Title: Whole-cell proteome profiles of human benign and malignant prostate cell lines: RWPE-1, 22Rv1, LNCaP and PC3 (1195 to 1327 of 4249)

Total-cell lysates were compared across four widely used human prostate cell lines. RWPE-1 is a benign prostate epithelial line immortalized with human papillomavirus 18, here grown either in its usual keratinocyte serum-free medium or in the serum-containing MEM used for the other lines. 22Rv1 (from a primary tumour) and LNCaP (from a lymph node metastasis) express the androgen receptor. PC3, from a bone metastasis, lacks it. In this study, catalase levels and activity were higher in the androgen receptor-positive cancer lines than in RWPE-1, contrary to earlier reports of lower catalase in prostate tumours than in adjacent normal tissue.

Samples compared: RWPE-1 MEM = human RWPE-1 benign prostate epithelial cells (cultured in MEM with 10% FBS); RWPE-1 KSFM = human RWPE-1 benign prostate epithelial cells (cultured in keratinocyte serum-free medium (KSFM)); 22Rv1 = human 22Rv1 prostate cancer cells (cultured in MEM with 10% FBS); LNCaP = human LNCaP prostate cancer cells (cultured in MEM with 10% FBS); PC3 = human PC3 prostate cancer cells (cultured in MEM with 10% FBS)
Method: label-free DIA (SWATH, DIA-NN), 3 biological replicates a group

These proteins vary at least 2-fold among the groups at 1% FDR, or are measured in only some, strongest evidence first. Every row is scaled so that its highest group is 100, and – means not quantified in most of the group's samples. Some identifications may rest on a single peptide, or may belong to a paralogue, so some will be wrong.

Gene name	Accession	Name	RWPE-1 MEM	RWPE-1 KSFM	22Rv1	LNCaP	PC3
ATXN10	Q9UBB4	Ataxin-10	48	31	60	100	65
ARF4	P18085	ADP-ribosylation factor 4	29	31	55	64	100
MFSD3	Q96ES6	Major facilitator superfamily domain-containing protein 3	33	48	65	19	100
IDE	P14735	Insulin-degrading enzyme	72	70	36	100	36
ALDH16A1	Q8IZ83	Aldehyde dehydrogenase family 16 member A1	97	89	100	31	–
SEC24D	O94855	Protein transport protein Sec24D	32	35	37	82	100
EXOSC6	Q5RKV6	Exosome complex component MTR3	94	100	63	66	32
CDV3	Q9UKY7	Protein CDV3 homolog	100	90	50	25	38
NEMF	O60524	Ribosome quality control complex subunit NEMF	37	33	62	76	100
FSTL1	Q12841	Follistatin-related protein 1	15	–	–	–	100
HNRNPA0	Q13151	Heterogeneous nuclear ribonucleoprotein A0	87	100	59	63	30
PFKL	P17858	ATP-dependent 6-phosphofructokinase, liver type	36	34	48	39	100
VPS25	Q9BRG1	Vacuolar protein-sorting-associated protein 25	51	43	100	28	44
MRPL22	Q9NWU5	Large ribosomal subunit protein uL22m	65	83	90	100	34
CPT1A	P50416	Carnitine O-palmitoyltransferase 1, liver isoform	39	50	36	79	100
HNRNPC	P07910	Heterogeneous nuclear ribonucleoproteins C1/C2	82	100	39	62	34
NPC1	O15118	NPC intracellular cholesterol transporter 1	80	60	40	28	100
H6PD	O95479	GDH/6PGL endoplasmic bifunctional protein	43	41	31	100	48
WDR55	Q9H6Y2	WD repeat-containing protein 55	80	82	33	100	33
RPAIN	Q86UA6	RPA-interacting protein	–	–	50	100	20
NEBL	O76041	Nebulette	19	10	–	11	100
RELCH	Q9P260	RAB11-binding protein RELCH	29	35	100	51	84
RMND1	Q9NWS8	Required for meiotic nuclear division protein 1 homolog	100	100	29	89	48
DHRS1	Q96LJ7	Dehydrogenase/reductase SDR family member 1	37	32	55	93	100
NMNAT1	Q9HAN9	Nicotinamide/nicotinic acid mononucleotide adenylyltransferase 1	100	96	54	31	45
RNF181	Q9P0P0	E3 ubiquitin-protein ligase RNF181	71	36	40	21	100
MRPL3	P09001	Large ribosomal subunit protein uL3m	46	64	81	100	35
SNX8	Q9Y5X2	Sorting nexin-8	100	67	31	30	51
SCO1	O75880	Protein SCO1 homolog, mitochondrial	46	57	50	100	28
ISCA2	Q86U28	Iron-sulfur cluster assembly 2 homolog, mitochondrial	35	34	54	100	27
SHMT1	P34896	Serine hydroxymethyltransferase, cytosolic	72	100	100	94	35
PCBD2	Q9H0N5	Pterin-4-alpha-carbinolamine dehydratase 2	82	86	33	100	27
AAMP	Q13685	Angio-associated migratory cell protein	84	86	64	29	100
ATP6V0A1	Q93050	V-type proton ATPase 116 kDa subunit a 1	61	53	100	90	26
PLCG1	P19174	1-phosphatidylinositol 4,5-bisphosphate phosphodiesterase gamma-1	33	39	34	34	100
GALNT1	Q10472	Polypeptide N-acetylgalactosaminyltransferase 1	21	35	59	100	37
ADISSP	Q9GZN8	Adipose-secreted signaling protein	29	36	50	53	100
CEBPB	P17676	CCAAT/enhancer-binding protein beta	66	100	9	20	76
MARCKS	P29966	Myristoylated alanine-rich C-kinase substrate	100	51	37	20	31
ACSM3	Q53FZ2	Acyl-coenzyme A synthetase ACSM3, mitochondrial	11	12	100	68	22
CORO1A	P31146	Coronin-1A	18	21	61	14	100
TFCP2L1	Q9NZI6	Transcription factor CP2-like protein 1	13	100	–	–	–
NECAP1	Q8NC96	Adaptin ear-binding coat-associated protein 1	34	36	85	100	46
IDUA	P35475	Alpha-L-iduronidase	–	20	73	100	58
ABHD10	Q9NUJ1	Palmitoyl-protein thioesterase ABHD10, mitochondrial	29	47	80	100	53
MIF	P14174	Macrophage migration inhibitory factor	25	32	74	100	60
DNAJC11	Q9NVH1	DnaJ homolog subfamily C member 11	86	100	34	34	75
RBM15B	Q8NDT2	Putative RNA-binding protein 15B	30	36	100	70	59
RALYL	Q86SE5	RNA-binding Raly-like protein	100	80	31	41	53
CIRBP	Q14011	Cold-inducible RNA-binding protein	34	30	53	100	53
WAPL	Q7Z5K2	Wings apart-like protein homolog	100	97	71	41	31
MBD2	Q9UBB5	Methyl-CpG-binding domain protein 2	100	80	37	26	37
PRKCA	P17252	Protein kinase C alpha type	–	–	32	17	100
TGOLN2	O43493	Trans-Golgi network integral membrane protein 2	100	72	19	28	74
MTREX	P42285	Exosome RNA helicase MTR4	100	95	59	54	38
PYCR2	Q96C36	Pyrroline-5-carboxylate reductase 2	37	45	86	100	62
CCDC6	Q16204	Coiled-coil domain-containing protein 6	88	100	34	40	69
PFKFB2	O60825	6-phosphofructo-2-kinase/fructose-2,6-bisphosphatase 2	38	34	100	64	63
RBBP9	O75884	Serine hydrolase RBBP9	31	32	61	77	100
STC2	O76061	Stanniocalcin-2	–	33	–	100	10
TRPC4AP	Q8TEL6	Short transient receptor potential channel 4-associated protein	76	62	20	19	100
DHRS3	O75911	Short-chain dehydrogenase/reductase 3	82	34	41	19	100
CDC73	Q6P1J9	Parafibromin	72	68	100	77	34
GALK1	P51570	Galactokinase	50	56	94	35	100
ACAT1	P24752	Acetyl-CoA acetyltransferase, mitochondrial	39	50	57	100	36
GTF3C4	Q9UKN8	General transcription factor 3C polypeptide 4	78	100	50	35	33
IPO9	Q96P70	Importin-9	82	100	62	40	33
STX7	O15400	Syntaxin-7	100	88	34	33	96
OPA3	Q9H6K4	Optic atrophy 3 protein	93	100	30	33	60
COX7A2L	O14548	Cytochrome c oxidase subunit 7A2-like, mitochondrial	100	82	29	50	71
TBCD	Q9BTW9	Tubulin-specific chaperone D	34	45	100	68	84
EXOSC1	Q9Y3B2	Exosome complex component CSL4	89	100	72	65	31
TTC1	Q99614	Tetratricopeptide repeat protein 1	96	86	33	50	100
DDX28	Q9NUL7	Probable ATP-dependent RNA helicase DDX28	33	46	88	100	30
COX18	Q8N8Q8	Cytochrome c oxidase assembly protein COX18, mitochondrial	21	31	100	90	54
OPA1	O60313	Dynamin-like GTPase OPA1, mitochondrial	80	90	37	85	100
CORO7	P57737	Coronin-7	100	83	64	35	31
EPB41L2	O43491	Band 4.1-like protein 2	39	58	43	28	100
P4HB	P07237	Protein disulfide-isomerase	32	36	55	52	100
GRWD1	Q9BQ67	Glutamate-rich WD repeat-containing protein 1	85	100	64	32	50
DOCK7	Q96N67	Dedicator of cytokinesis protein 7	31	33	99	74	100
CAPZA2	P47755	F-actin-capping protein subunit alpha-2	68	73	100	34	80
PDS5A	Q29RF7	Sister chromatid cohesion protein PDS5 homolog A	70	80	100	56	38
CLIC1	O00299	Chloride intracellular channel protein 1	72	75	71	36	100
TEX264	Q9Y6I9	Testis-expressed protein 264	37	33	100	59	97
NACC1	Q96RE7	Nucleus accumbens-associated protein 1	39	29	71	100	95
SPR	P35270	Sepiapterin reductase	39	35	100	75	66
TNFRSF21	O75509	Tumor necrosis factor receptor superfamily member 21	14	20	–	–	100
NEDD4	P46934	E3 ubiquitin-protein ligase NEDD4	96	100	49	14	36
SLBP	Q14493	Histone RNA hairpin-binding protein	27	23	100	66	36
APTX	Q7Z2E3	Aprataxin	77	81	51	100	28
UBE2C	O00762	Ubiquitin-conjugating enzyme E2 C	40	39	47	22	100
SOAT1	P35610	Sterol O-acyltransferase 1	43	33	100	60	48
PARP4	Q9UKK3	Protein mono-ADP-ribosyltransferase PARP4	100	60	23	25	55
HSPA9	P38646	Stress-70 protein, mitochondrial	82	100	73	64	36
CD47	Q08722	Leukocyte surface antigen CD47	41	39	26	31	100
NARS1	O43776	Asparagine--tRNA ligase, cytoplasmic	38	44	100	95	51
TNKS1BP1	Q9C0C2	182 kDa tankyrase-1-binding protein	100	81	32	43	48
RFT1	Q96AA3	Man(5)GlcNAc(2)-PP-dolichol translocation protein RFT1	29	39	100	47	72
MGLL	Q99685	Monoglyceride lipase	59	23	34	15	100
SAR1A	Q9NR31	Small COPII coat GTPase SAR1A	46	44	33	34	100
MTCH1	Q9NZJ7	Mitochondrial carrier homolog 1	94	100	29	34	72
DEGS1	O15121	Sphingolipid delta(4)-desaturase DES1	26	30	47	100	53
GOSR2	O14653	Golgi SNAP receptor complex member 2	47	36	23	46	100
FAM120C	Q9NX05	Constitutive coactivator of PPAR-gamma-like protein 2	23	22	50	100	92
SDF2	Q99470	Stromal cell-derived factor 2	87	83	46	24	100
TNFSF10	P50591	Tumor necrosis factor ligand superfamily member 10	100	17	–	–	–
ABCF2	Q9UG63	ATP-binding cassette sub-family F member 2	37	35	62	68	100
RAF1	P04049	RAF proto-oncogene serine/threonine-protein kinase	31	29	92	62	100
MLYCD	O95822	Malonyl-CoA decarboxylase, mitochondrial	36	35	35	100	33
ATOX1	O00244	Copper transport protein ATOX1	41	41	30	100	61
H1-3	P16402	Histone H1.3	75	100	–	–	16
POMGNT2	Q8NAT1	Protein O-linked-mannose beta-1,4-N-acetylglucosaminyltransferase 2	39	24	82	70	100
TRIM25	Q14258	E3 ubiquitin/ISG15 ligase TRIM25	54	47	40	37	100
BCKDHA	P12694	2-oxoisovalerate dehydrogenase subunit alpha, mitochondrial	39	43	100	48	36
PSMB8	P28062	Proteasome subunit beta type-8	100	68	32	24	66
KEAP1	Q14145	Kelch-like ECH-associated protein 1	68	100	29	33	67
TPD52	P55327	Tumor protein D52	38	32	69	100	76
GTF2E2	P29084	Transcription initiation factor IIE subunit beta	36	34	61	100	38
ENO1	P06733	Alpha-enolase	89	100	37	53	98
ACO2	Q99798	Aconitate hydratase, mitochondrial	38	43	100	89	40
TMEM223	A0PJW6	Transmembrane protein 223	34	43	54	100	29
TMEM97	Q5BJF2	Sigma intracellular receptor 2	71	100	88	68	29
PANK4	Q9NVE7	4'-phosphopantetheine phosphatase	37	45	44	31	100
TOLLIP	Q9H0E2	Toll-interacting protein	75	61	31	100	72
HSPBAP1	Q96EW2	HSPB1-associated protein 1	75	100	19	38	24
FHOD1	Q9Y613	FH1/FH2 domain-containing protein 1	27	41	29	56	100
B4GALT1	P15291	Beta-1,4-galactosyltransferase 1	94	62	26	100	26
NCBP1	Q09161	Nuclear cap-binding protein subunit 1	100	100	61	67	32
CUL4A	Q13619	Cullin-4A	48	57	67	100	30
STK11IP	Q8N1F8	Serine/threonine-protein kinase 11-interacting protein	100	97	76	30	69
SMARCA5	O60264	SWI/SNF-related matrix-associated actin-dependent regulator of chromatin subfamily A member 5	100	89	55	31	45
TRAP1	Q12931	Heat shock protein 75 kDa, mitochondrial	69	94	87	100	39